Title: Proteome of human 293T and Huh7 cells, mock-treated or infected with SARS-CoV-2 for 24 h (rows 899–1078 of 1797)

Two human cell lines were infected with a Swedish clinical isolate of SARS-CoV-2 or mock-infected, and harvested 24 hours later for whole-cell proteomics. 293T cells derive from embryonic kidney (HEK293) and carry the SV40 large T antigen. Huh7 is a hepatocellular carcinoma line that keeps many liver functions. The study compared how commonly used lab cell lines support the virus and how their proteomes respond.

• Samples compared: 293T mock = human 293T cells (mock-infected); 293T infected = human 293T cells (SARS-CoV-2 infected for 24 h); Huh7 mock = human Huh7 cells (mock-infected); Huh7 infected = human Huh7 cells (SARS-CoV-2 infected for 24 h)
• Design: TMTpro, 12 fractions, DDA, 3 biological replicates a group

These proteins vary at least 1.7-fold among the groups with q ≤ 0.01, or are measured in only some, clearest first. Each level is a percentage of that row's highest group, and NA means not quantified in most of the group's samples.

• GFPT1 – Glutamine--fructose-6-phosphate aminotransferase [isomerizing] 1 — 293T mock = 51, 293T infected = 53, Huh7 mock = 100, Huh7 infected = 99
• SFT2D2 – Vesicle transport protein SFT2B — 293T mock = 42, 293T infected = 44, Huh7 mock = 100, Huh7 infected = 100
• CYB5B – Cytochrome b5 type B — 293T mock = 46, 293T infected = 43, Huh7 mock = 100, Huh7 infected = 95
• SSR4 – Translocon-associated protein subunit delta — 293T mock = 46, 293T infected = 46, Huh7 mock = 100, Huh7 infected = 100
• TRIM21 – E3 ubiquitin-protein ligase TRIM21 — 293T mock = 95, 293T infected = 100, Huh7 mock = 44, Huh7 infected = 43
• TRAPPC5 – Trafficking protein particle complex subunit 5 — 293T mock = 98, 293T infected = 100, Huh7 mock = 51, Huh7 infected = 51
• MID1IP1 – Mid1-interacting protein 1 — 293T mock = 48, 293T infected = 51, Huh7 mock = 94, Huh7 infected = 100
• SLC25A13 – Electrogenic aspartate/glutamate antiporter SLC25A13, mitochondrial — 293T mock = 50, 293T infected = 49, Huh7 mock = 100, Huh7 infected = 96
• HIGD1A – HIG1 domain family member 1A, mitochondrial — 293T mock = 35, 293T infected = 32, Huh7 mock = 100, Huh7 infected = 81
• KLRG2 – Killer cell lectin-like receptor subfamily G member 2 — 293T mock = 100, 293T infected = 95, Huh7 mock = 42, Huh7 infected = 42
• TENM3 – Teneurin-3 — 293T mock = 100, 293T infected = 97, Huh7 mock = 43, Huh7 infected = 45
• AKR1B10 – Aldo-keto reductase family 1 member B10 — 293T mock = 41, 293T infected = 45, Huh7 mock = 99, Huh7 infected = 100
• TIPIN – TIMELESS-interacting protein — 293T mock = 96, 293T infected = 100, Huh7 mock = 47, Huh7 infected = 48
• TNFRSF21 – Tumor necrosis factor receptor superfamily member 21 — 293T mock = 46, 293T infected = 45, Huh7 mock = 100, Huh7 infected = 99
• GINS3 – DNA replication complex GINS protein PSF3 — 293T mock = 93, 293T infected = 100, Huh7 mock = 50, Huh7 infected = 52
• SAAL1 – Protein SAAL1 — 293T mock = 100, 293T infected = 96, Huh7 mock = 45, Huh7 infected = 47
• NSMCE1 – Non-structural maintenance of chromosomes element 1 homolog — 293T mock = 100, 293T infected = 98, Huh7 mock = 46, Huh7 infected = 49
• LZTFL1 – Leucine zipper transcription factor-like protein 1 — 293T mock = 98, 293T infected = 100, Huh7 mock = 49, Huh7 infected = 50
• SLC39A7 – Zinc transporter SLC39A7 — 293T mock = 40, 293T infected = 46, Huh7 mock = 100, Huh7 infected = 97
• NECTIN2 – Nectin-2 — 293T mock = 46, 293T infected = 47, Huh7 mock = 100, Huh7 infected = 99
• MRM1 – rRNA methyltransferase 1, mitochondrial — 293T mock = 48, 293T infected = 47, Huh7 mock = 100, Huh7 infected = 95
• SEC24D – Protein transport protein Sec24D — 293T mock = 49, 293T infected = 50, Huh7 mock = 100, Huh7 infected = 99
• DLG1 – Disks large homolog 1 — 293T mock = 53, 293T infected = 51, Huh7 mock = 95, Huh7 infected = 100
• P3H1 – Prolyl 3-hydroxylase 1 — 293T mock = 53, 293T infected = 50, Huh7 mock = 100, Huh7 infected = 97
• REV1 – DNA repair protein REV1 — 293T mock = 100, 293T infected = 93, Huh7 mock = 47, Huh7 infected = 49
• KIF5A – Kinesin heavy chain isoform 5A — 293T mock = 45, 293T infected = 45, Huh7 mock = 87, Huh7 infected = 100
• MAP7D3 – MAP7 domain-containing protein 3 — 293T mock = 99, 293T infected = 100, Huh7 mock = 47, Huh7 infected = 47
• EIF5A – Eukaryotic translation initiation factor 5A-1 — 293T mock = 100, 293T infected = 98, Huh7 mock = 45, Huh7 infected = 45
• RAB1B – Ras-related protein Rab-1B — 293T mock = 44, 293T infected = 47, Huh7 mock = 100, Huh7 infected = 95
• PDK2 – [Pyruvate dehydrogenase (acetyl-transferring)] kinase isozyme 2, mitochondrial — 293T mock = 100, 293T infected = 97, Huh7 mock = 47, Huh7 infected = 40
• RGS10 – Regulator of G-protein signaling 10 — 293T mock = 94, 293T infected = 100, Huh7 mock = 45, Huh7 infected = 47
• SLC1A3 – Excitatory amino acid transporter 1 — 293T mock = 100, 293T infected = 97, Huh7 mock = 48, Huh7 infected = 51
• KIAA0319L – Dyslexia-associated protein KIAA0319-like protein — 293T mock = 51, 293T infected = 50, Huh7 mock = 100, Huh7 infected = 100
• PCMT1 – Protein-L-isoaspartate(D-aspartate) O-methyltransferase — 293T mock = 100, 293T infected = 99, Huh7 mock = 49, Huh7 infected = 51
• DMPK – Myotonin-protein kinase — 293T mock = 100, 293T infected = 94, Huh7 mock = 46, Huh7 infected = 50
• GK – Glycerol kinase — 293T mock = 49, 293T infected = 49, Huh7 mock = 95, Huh7 infected = 100
• PCYOX1 – Prenylcysteine oxidase 1 — 293T mock = 47, 293T infected = 46, Huh7 mock = 100, Huh7 infected = 90
• ANAPC16 – Anaphase-promoting complex subunit 16 — 293T mock = 100, 293T infected = 95, Huh7 mock = 51, Huh7 infected = 51
• GCA – Grancalcin — 293T mock = 100, 293T infected = 97, Huh7 mock = 45, Huh7 infected = 47
• ARPC1B – Actin-related protein 2/3 complex subunit 1B — 293T mock = 49, 293T infected = 50, Huh7 mock = 96, Huh7 infected = 100
• MAPKAPK3 – MAP kinase-activated protein kinase 3 — 293T mock = 91, 293T infected = 100, Huh7 mock = 46, Huh7 infected = 44
• ZMYND11 – Zinc finger MYND domain-containing protein 11 — 293T mock = 48, 293T infected = 46, Huh7 mock = 100, Huh7 infected = 91
• VAV2 – Guanine nucleotide exchange factor VAV2 — 293T mock = 51, 293T infected = 52, Huh7 mock = 100, Huh7 infected = 97
• RPN2 – Dolichyl-diphosphooligosaccharide--protein glycosyltransferase subunit 2 — 293T mock = 51, 293T infected = 48, Huh7 mock = 100, Huh7 infected = 99
• SEL1L – Protein sel-1 homolog 1 — 293T mock = 53, 293T infected = 50, Huh7 mock = 100, Huh7 infected = 98
• GPC6 – Glypican-6 — 293T mock = 52, 293T infected = 48, Huh7 mock = 99, Huh7 infected = 100
• NASP – Nuclear autoantigenic sperm protein — 293T mock = 90, 293T infected = 100, Huh7 mock = 48, Huh7 infected = 50
• CAND2 – Cullin-associated NEDD8-dissociated protein 2 — 293T mock = 100, 293T infected = 98, Huh7 mock = 49, Huh7 infected = 51
• ADGRA3 – Adhesion G protein-coupled receptor A3 — 293T mock = 49, 293T infected = 47, Huh7 mock = 100, Huh7 infected = 97
• ATAD2 – ATPase family AAA domain-containing protein 2 — 293T mock = 54, 293T infected = 52, Huh7 mock = 100, Huh7 infected = 98
• LRP5 – Low-density lipoprotein receptor-related protein 5 — 293T mock = 48, 293T infected = 46, Huh7 mock = 100, Huh7 infected = 95
• TRAPPC3 – Trafficking protein particle complex subunit 3 — 293T mock = 100, 293T infected = 98, Huh7 mock = 47, Huh7 infected = 49
• UNC45A – Protein unc-45 homolog A — 293T mock = 97, 293T infected = 100, Huh7 mock = 51, Huh7 infected = 52
• ARFGAP3 – ADP-ribosylation factor GTPase-activating protein 3 — 293T mock = 51, 293T infected = 52, Huh7 mock = 98, Huh7 infected = 100
• B4GALT1 – Beta-1,4-galactosyltransferase 1 — 293T mock = 51, 293T infected = 51, Huh7 mock = 98, Huh7 infected = 100
• CPT2 – Carnitine O-palmitoyltransferase 2, mitochondrial — 293T mock = 49, 293T infected = 47, Huh7 mock = 100, Huh7 infected = 96
• CROCC – Rootletin — 293T mock = 97, 293T infected = 100, Huh7 mock = 47, Huh7 infected = 53
• PLEC – Plectin — 293T mock = 52, 293T infected = 51, Huh7 mock = 97, Huh7 infected = 100
• SOD1 – Superoxide dismutase [Cu-Zn] — 293T mock = 97, 293T infected = 100, Huh7 mock = 49, Huh7 infected = 50
• HMGCR – 3-hydroxy-3-methylglutaryl-coenzyme A reductase — 293T mock = 50, 293T infected = 51, Huh7 mock = 100, Huh7 infected = 92
• PPP2R1A – Serine/threonine-protein phosphatase 2A 65 kDa regulatory subunit A alpha isoform — 293T mock = 100, 293T infected = 99, Huh7 mock = 50, Huh7 infected = 51
• PRR14 – Proline-rich protein 14 — 293T mock = 90, 293T infected = 100, Huh7 mock = 42, Huh7 infected = 45
• UGGT1 – UDP-glucose:glycoprotein glucosyltransferase 1 — 293T mock = 48, 293T infected = 51, Huh7 mock = 100, Huh7 infected = 97
• PURA – Transcriptional activator protein Pur-alpha — 293T mock = 100, 293T infected = 100, Huh7 mock = 53, Huh7 infected = 52
• SLC25A4 – ADP/ATP translocase 1 — 293T mock = 100, 293T infected = 98, Huh7 mock = 52, Huh7 infected = 51
• H6PD – GDH/6PGL endoplasmic bifunctional protein — 293T mock = 51, 293T infected = 51, Huh7 mock = 99, Huh7 infected = 100
• GNS – N-acetylglucosamine-6-sulfatase — 293T mock = 51, 293T infected = 50, Huh7 mock = 100, Huh7 infected = 98
• SLC6A11 – Sodium- and chloride-dependent GABA transporter 3 — 293T mock = 43, 293T infected = 42, Huh7 mock = 100, Huh7 infected = 96
• CHRAC1 – Chromatin accessibility complex protein 1 — 293T mock = 99, 293T infected = 100, Huh7 mock = 51, Huh7 infected = 53
• SOAT1 – Sterol O-acyltransferase 1 — 293T mock = 51, 293T infected = 51, Huh7 mock = 100, Huh7 infected = 98
• PPP2R5D – Serine/threonine-protein phosphatase 2A 56 kDa regulatory subunit delta isoform — 293T mock = 94, 293T infected = 100, Huh7 mock = 48, Huh7 infected = 51
• AKT1S1 – Proline-rich AKT1 substrate 1 — 293T mock = 100, 293T infected = 97, Huh7 mock = 48, Huh7 infected = 52
• RNF138 – E3 ubiquitin-protein ligase RNF138 — 293T mock = 100, 293T infected = 99, Huh7 mock = 46, Huh7 infected = 47
• ZNF24 – Zinc finger protein 24 — 293T mock = 100, 293T infected = 100, Huh7 mock = 51, Huh7 infected = 53
• BCL2L13 – Bcl-2-like protein 13 — 293T mock = 53, 293T infected = 49, Huh7 mock = 100, Huh7 infected = 98
• LMTK2 – Serine/threonine-protein kinase LMTK2 — 293T mock = 50, 293T infected = 50, Huh7 mock = 100, Huh7 infected = 99
• ORM2 – Alpha-1-acid glycoprotein 2 — 293T mock = 47, 293T infected = 45, Huh7 mock = 91, Huh7 infected = 100
• CASP4 – Caspase-4 — 293T mock = 37, 293T infected = 36, Huh7 mock = 79, Huh7 infected = 100
• SLC25A44 – Solute carrier family 25 member 44 — 293T mock = 47, 293T infected = 49, Huh7 mock = 96, Huh7 infected = 100
• ENTPD4 – Ectonucleoside triphosphate diphosphohydrolase 4 — 293T mock = 52, 293T infected = 48, Huh7 mock = 100, Huh7 infected = 100
• SLC2A4 – Solute carrier family 2, facilitated glucose transporter member 4 — 293T mock = 40, 293T infected = 40, Huh7 mock = 100, Huh7 infected = 91
• SEC61B – Protein transport protein Sec61 subunit beta — 293T mock = 43, 293T infected = 42, Huh7 mock = 100, Huh7 infected = 99
• S – Spike glycoprotein from Severe acute respiratory syndrome coronavirus 2 — 293T mock = NA, 293T infected = 100, Huh7 mock = NA, Huh7 infected = 53
• RAB5B – Ras-related protein Rab-5B — 293T mock = 49, 293T infected = 48, Huh7 mock = 100, Huh7 infected = 95
• DNAAF5 – Dynein axonemal assembly factor 5 — 293T mock = 99, 293T infected = 100, Huh7 mock = 54, Huh7 infected = 52
• AGPAT2 – 1-acyl-sn-glycerol-3-phosphate acyltransferase beta — 293T mock = 51, 293T infected = 50, Huh7 mock = 95, Huh7 infected = 100
• EDEM3 – ER degradation-enhancing alpha-mannosidase-like protein 3 — 293T mock = 55, 293T infected = 52, Huh7 mock = 100, Huh7 infected = 100
• CUEDC2 – CUE domain-containing protein 2 — 293T mock = 95, 293T infected = 100, Huh7 mock = 45, Huh7 infected = 46
• SFXN5 – Sideroflexin-5 — 293T mock = 49, 293T infected = 49, Huh7 mock = 100, Huh7 infected = 98
• CYCS – Cytochrome c — 293T mock = 47, 293T infected = 44, Huh7 mock = 100, Huh7 infected = 88
• SPG11 – Spatacsin — 293T mock = 49, 293T infected = 49, Huh7 mock = 98, Huh7 infected = 100
• NFKBIB – NF-kappa-B inhibitor beta — 293T mock = 96, 293T infected = 100, Huh7 mock = 45, Huh7 infected = 52
• PTTG1IP – Pituitary tumor-transforming gene 1 protein-interacting protein — 293T mock = 43, 293T infected = 41, Huh7 mock = 91, Huh7 infected = 100
• MIA2 – Melanoma inhibitory activity protein 2 — 293T mock = 46, 293T infected = 47, Huh7 mock = 100, Huh7 infected = 96
• DNAJC1 – DnaJ homolog subfamily C member 1 — 293T mock = 49, 293T infected = 48, Huh7 mock = 100, Huh7 infected = 93
• THEM4 – Acyl-coenzyme A thioesterase THEM4 — 293T mock = 51, 293T infected = 49, Huh7 mock = 100, Huh7 infected = 99
• BAG5 – BAG family molecular chaperone regulator 5 — 293T mock = 100, 293T infected = 99, Huh7 mock = 48, Huh7 infected = 47
• PDCD2L – Programmed cell death protein 2-like — 293T mock = 96, 293T infected = 100, Huh7 mock = 49, Huh7 infected = 50
• CHEK1 – Serine/threonine-protein kinase Chk1 — 293T mock = 98, 293T infected = 100, Huh7 mock = 51, Huh7 infected = 53
• TAP2 – Antigen peptide transporter 2 — 293T mock = 100, 293T infected = 92, Huh7 mock = 43, Huh7 infected = 43
• TPI1 – Triosephosphate isomerase — 293T mock = 100, 293T infected = 99, Huh7 mock = 48, Huh7 infected = 47
• SEPTIN10 – Septin-10 — 293T mock = 52, 293T infected = 51, Huh7 mock = 96, Huh7 infected = 100
• NTPCR – Cancer-related nucleoside-triphosphatase — 293T mock = 100, 293T infected = 100, Huh7 mock = 51, Huh7 infected = 51
• DHFR – Dihydrofolate reductase — 293T mock = 95, 293T infected = 100, Huh7 mock = 48, Huh7 infected = 48
• SHANK2 – SH3 and multiple ankyrin repeat domains protein 2 — 293T mock = 38, 293T infected = 39, Huh7 mock = 96, Huh7 infected = 100
• STRN3 – Striatin-3 — 293T mock = 54, 293T infected = 53, Huh7 mock = 99, Huh7 infected = 100
• NUDT5 – ADP-sugar pyrophosphatase — 293T mock = 96, 293T infected = 100, Huh7 mock = 50, Huh7 infected = 51
• MBNL3 – Muscleblind-like protein 3 — 293T mock = 43, 293T infected = 49, Huh7 mock = 99, Huh7 infected = 100
• FKBP2 – Peptidyl-prolyl cis-trans isomerase FKBP2 — 293T mock = 52, 293T infected = 49, Huh7 mock = 100, Huh7 infected = 98
• CD109 – CD109 antigen — 293T mock = 100, 293T infected = 84, Huh7 mock = 44, Huh7 infected = 47
• SMARCD3 – SWI/SNF-related matrix-associated actin-dependent regulator of chromatin subfamily D member 3 — 293T mock = 49, 293T infected = 50, Huh7 mock = 95, Huh7 infected = 100
• CCN2 – CCN family member 2 — 293T mock = 51, 293T infected = 52, Huh7 mock = 99, Huh7 infected = 100
• EIF4H – Eukaryotic translation initiation factor 4H — 293T mock = 95, 293T infected = 100, Huh7 mock = 46, Huh7 infected = 47
• RDX – Radixin — 293T mock = 53, 293T infected = 54, Huh7 mock = 100, Huh7 infected = 99
• PGM2L1 – Glucose 1,6-bisphosphate synthase — 293T mock = 94, 293T infected = 100, Huh7 mock = 45, Huh7 infected = 44
• ZNF580 – Zinc finger protein 580 — 293T mock = 97, 293T infected = 100, Huh7 mock = 48, Huh7 infected = 48
• OTUB1 – Ubiquitin thioesterase OTUB1 — 293T mock = 95, 293T infected = 100, Huh7 mock = 49, Huh7 infected = 53
• PTMA – Prothymosin alpha — 293T mock = 94, 293T infected = 100, Huh7 mock = 43, Huh7 infected = 44
• TBCA – Tubulin-specific chaperone A — 293T mock = 100, 293T infected = 98, Huh7 mock = 46, Huh7 infected = 49
• RAB3B – Ras-related protein Rab-3B — 293T mock = 49, 293T infected = 47, Huh7 mock = 94, Huh7 infected = 100
• STXBP6 – Syntaxin-binding protein 6 — 293T mock = 50, 293T infected = 48, Huh7 mock = 94, Huh7 infected = 100
• APBA2 – Amyloid-beta A4 precursor protein-binding family A member 2 — 293T mock = 92, 293T infected = 100, Huh7 mock = 45, Huh7 infected = 45
• MSH2 – DNA mismatch repair protein Msh2 — 293T mock = 93, 293T infected = 100, Huh7 mock = 50, Huh7 infected = 52
• ANXA2 – Annexin A2 — 293T mock = 54, 293T infected = 53, Huh7 mock = 93, Huh7 infected = 100
• SFN – 14-3-3 protein sigma — 293T mock = 49, 293T infected = 49, Huh7 mock = 91, Huh7 infected = 100
• SLC25A15 – Mitochondrial ornithine transporter 1 — 293T mock = 49, 293T infected = 48, Huh7 mock = 100, Huh7 infected = 93
• PIGU – GPI-anchor transamidase component PIGU — 293T mock = 53, 293T infected = 50, Huh7 mock = 100, Huh7 infected = 95
• AMMECR1 – Nuclear protein AMMECR1 — 293T mock = 100, 293T infected = 100, Huh7 mock = 47, Huh7 infected = 51
• MAZ – Myc-associated zinc finger protein — 293T mock = 100, 293T infected = 97, Huh7 mock = 52, Huh7 infected = 53
• CAPG – Macrophage-capping protein — 293T mock = 41, 293T infected = 43, Huh7 mock = 92, Huh7 infected = 100
• STRAP – Serine-threonine kinase receptor-associated protein — 293T mock = 97, 293T infected = 100, Huh7 mock = 50, Huh7 infected = 53
• DAD1 – Dolichyl-diphosphooligosaccharide--protein glycosyltransferase subunit DAD1 — 293T mock = 48, 293T infected = 44, Huh7 mock = 98, Huh7 infected = 100
• FGFR3 – Fibroblast growth factor receptor 3 — 293T mock = 45, 293T infected = 41, Huh7 mock = 100, Huh7 infected = 95
• ETF1 – Eukaryotic peptide chain release factor subunit 1 — 293T mock = 94, 293T infected = 100, Huh7 mock = 48, Huh7 infected = 51
• CBX6 – Chromobox protein homolog 6 — 293T mock = 100, 293T infected = 89, Huh7 mock = 43, Huh7 infected = 41
• SEMA4C – Semaphorin-4C — 293T mock = 53, 293T infected = 50, Huh7 mock = 100, Huh7 infected = 99
• SYP – Synaptophysin — 293T mock = 97, 293T infected = 100, Huh7 mock = 50, Huh7 infected = 51
• LTA4H – Leukotriene A-4 hydrolase — 293T mock = 100, 293T infected = 98, Huh7 mock = 51, Huh7 infected = 52
• SEC62 – Translocation protein SEC62 — 293T mock = 48, 293T infected = 45, Huh7 mock = 100, Huh7 infected = 99
• ESD – S-formylglutathione hydrolase — 293T mock = 100, 293T infected = 98, Huh7 mock = 52, Huh7 infected = 51
• FNDC3A – Fibronectin type-III domain-containing protein 3A — 293T mock = 50, 293T infected = 50, Huh7 mock = 100, Huh7 infected = 96
• TXNDC11 – Thioredoxin domain-containing protein 11 — 293T mock = 52, 293T infected = 50, Huh7 mock = 100, Huh7 infected = 98
• LRBA – Lipopolysaccharide-responsive and beige-like anchor protein — 293T mock = 96, 293T infected = 100, Huh7 mock = 53, Huh7 infected = 53
• TTC13 – Tetratricopeptide repeat protein 13 — 293T mock = 54, 293T infected = 49, Huh7 mock = 100, Huh7 infected = 93
• WARS1 – Tryptophan--tRNA ligase, cytoplasmic — 293T mock = 100, 293T infected = 100, Huh7 mock = 51, Huh7 infected = 51
• GDI1 – Rab GDP dissociation inhibitor alpha — 293T mock = 94, 293T infected = 100, Huh7 mock = 48, Huh7 infected = 49
• STT3A – Dolichyl-diphosphooligosaccharide--protein glycosyltransferase subunit STT3A — 293T mock = 47, 293T infected = 47, Huh7 mock = 100, Huh7 infected = 97
• RGPD8 – RANBP2-like and GRIP domain-containing protein 8 — 293T mock = 100, 293T infected = 95, Huh7 mock = 50, Huh7 infected = 52
• MSL3 – MSL complex subunit 3 — 293T mock = 99, 293T infected = 100, Huh7 mock = 53, Huh7 infected = 51
• LIMCH1 – LIM and calponin homology domains-containing protein 1 — 293T mock = 100, 293T infected = 99, Huh7 mock = 44, Huh7 infected = 45
• NID1 – Nidogen-1 — 293T mock = 53, 293T infected = 53, Huh7 mock = 98, Huh7 infected = 100
• SLC25A24 – Mitochondrial adenyl nucleotide antiporter SLC25A24 — 293T mock = 100, 293T infected = 98, Huh7 mock = 51, Huh7 infected = 53
• EPB41L5 – Band 4.1-like protein 5 — 293T mock = 56, 293T infected = 54, Huh7 mock = 100, Huh7 infected = 100
• SEMA4G – Semaphorin-4G — 293T mock = 50, 293T infected = 49, Huh7 mock = 100, Huh7 infected = 89
• SNX1 – Sorting nexin-1 — 293T mock = 97, 293T infected = 100, Huh7 mock = 53, Huh7 infected = 55
• DBN1 – Drebrin — 293T mock = 53, 293T infected = 53, Huh7 mock = 94, Huh7 infected = 100
• MPZL1 – Myelin protein zero-like protein 1 — 293T mock = 53, 293T infected = 49, Huh7 mock = 100, Huh7 infected = 97
• MYORG – Myogenesis-regulating glycosidase — 293T mock = 52, 293T infected = 52, Huh7 mock = 100, Huh7 infected = 98
• COLEC12 – Collectin-12 — 293T mock = 100, 293T infected = 96, Huh7 mock = 51, Huh7 infected = 50
• SLC38A1 – Sodium-coupled neutral amino acid symporter 1 — 293T mock = 58, 293T infected = 53, Huh7 mock = 100, Huh7 infected = 95
• ROMO1 – Reactive oxygen species modulator 1 — 293T mock = 54, 293T infected = 52, Huh7 mock = 100, Huh7 infected = 90
• CORO1B – Coronin-1B — 293T mock = 55, 293T infected = 53, Huh7 mock = 96, Huh7 infected = 100
• PXK – PX domain-containing protein kinase-like protein — 293T mock = 93, 293T infected = 100, Huh7 mock = 44, Huh7 infected = 44
• MPP2 – MAGUK p55 subfamily member 2 — 293T mock = 100, 293T infected = 95, Huh7 mock = 53, Huh7 infected = 53
• RNASEH2A – Ribonuclease H2 subunit A — 293T mock = 99, 293T infected = 100, Huh7 mock = 51, Huh7 infected = 53
• CLCN5 – H(+)/Cl(-) exchange transporter 5 — 293T mock = 48, 293T infected = 50, Huh7 mock = 92, Huh7 infected = 100
• FHOD1 – FH1/FH2 domain-containing protein 1 — 293T mock = 98, 293T infected = 100, Huh7 mock = 54, Huh7 infected = 53
• KTN1 – Kinectin — 293T mock = 51, 293T infected = 51, Huh7 mock = 100, Huh7 infected = 98
• SLC6A15 – Sodium-dependent neutral amino acid transporter B(0)AT2 — 293T mock = 100, 293T infected = 99, Huh7 mock = 49, Huh7 infected = 50
• PPME1 – Protein phosphatase methylesterase 1 — 293T mock = 97, 293T infected = 100, Huh7 mock = 50, Huh7 infected = 51
• WBP2 – WW domain-binding protein 2 — 293T mock = 99, 293T infected = 100, Huh7 mock = 55, Huh7 infected = 53
• ACOX2 – Peroxisomal acyl-coenzyme A oxidase 2 — 293T mock = 46, 293T infected = 45, Huh7 mock = 100, Huh7 infected = 93
• FDXR – NADPH:adrenodoxin oxidoreductase, mitochondrial — 293T mock = 100, 293T infected = 98, Huh7 mock = 54, Huh7 infected = 54
• ATP1A3 – Sodium/potassium-transporting ATPase subunit alpha-3 — 293T mock = 100, 293T infected = 91, Huh7 mock = 45, Huh7 infected = 44
• HACL1 – 2-hydroxyacyl-CoA lyase 1 — 293T mock = 54, 293T infected = 53, Huh7 mock = 100, Huh7 infected = 95
• GSPT2 – Eukaryotic peptide chain release factor GTP-binding subunit ERF3B — 293T mock = 100, 293T infected = 81, Huh7 mock = 29, Huh7 infected = 31
• ARMC10 – Armadillo repeat-containing protein 10 — 293T mock = 52, 293T infected = 53, Huh7 mock = 100, Huh7 infected = 98
• NAA50 – N-alpha-acetyltransferase 50 — 293T mock = 98, 293T infected = 100, Huh7 mock = 51, Huh7 infected = 50
• CD38 – ADP-ribosyl cyclase/cyclic ADP-ribose hydrolase 1 — 293T mock = 49, 293T infected = 50, Huh7 mock = 100, Huh7 infected = 92
• DHX40 – Probable ATP-dependent RNA helicase DHX40 — 293T mock = 99, 293T infected = 100, Huh7 mock = 50, Huh7 infected = 50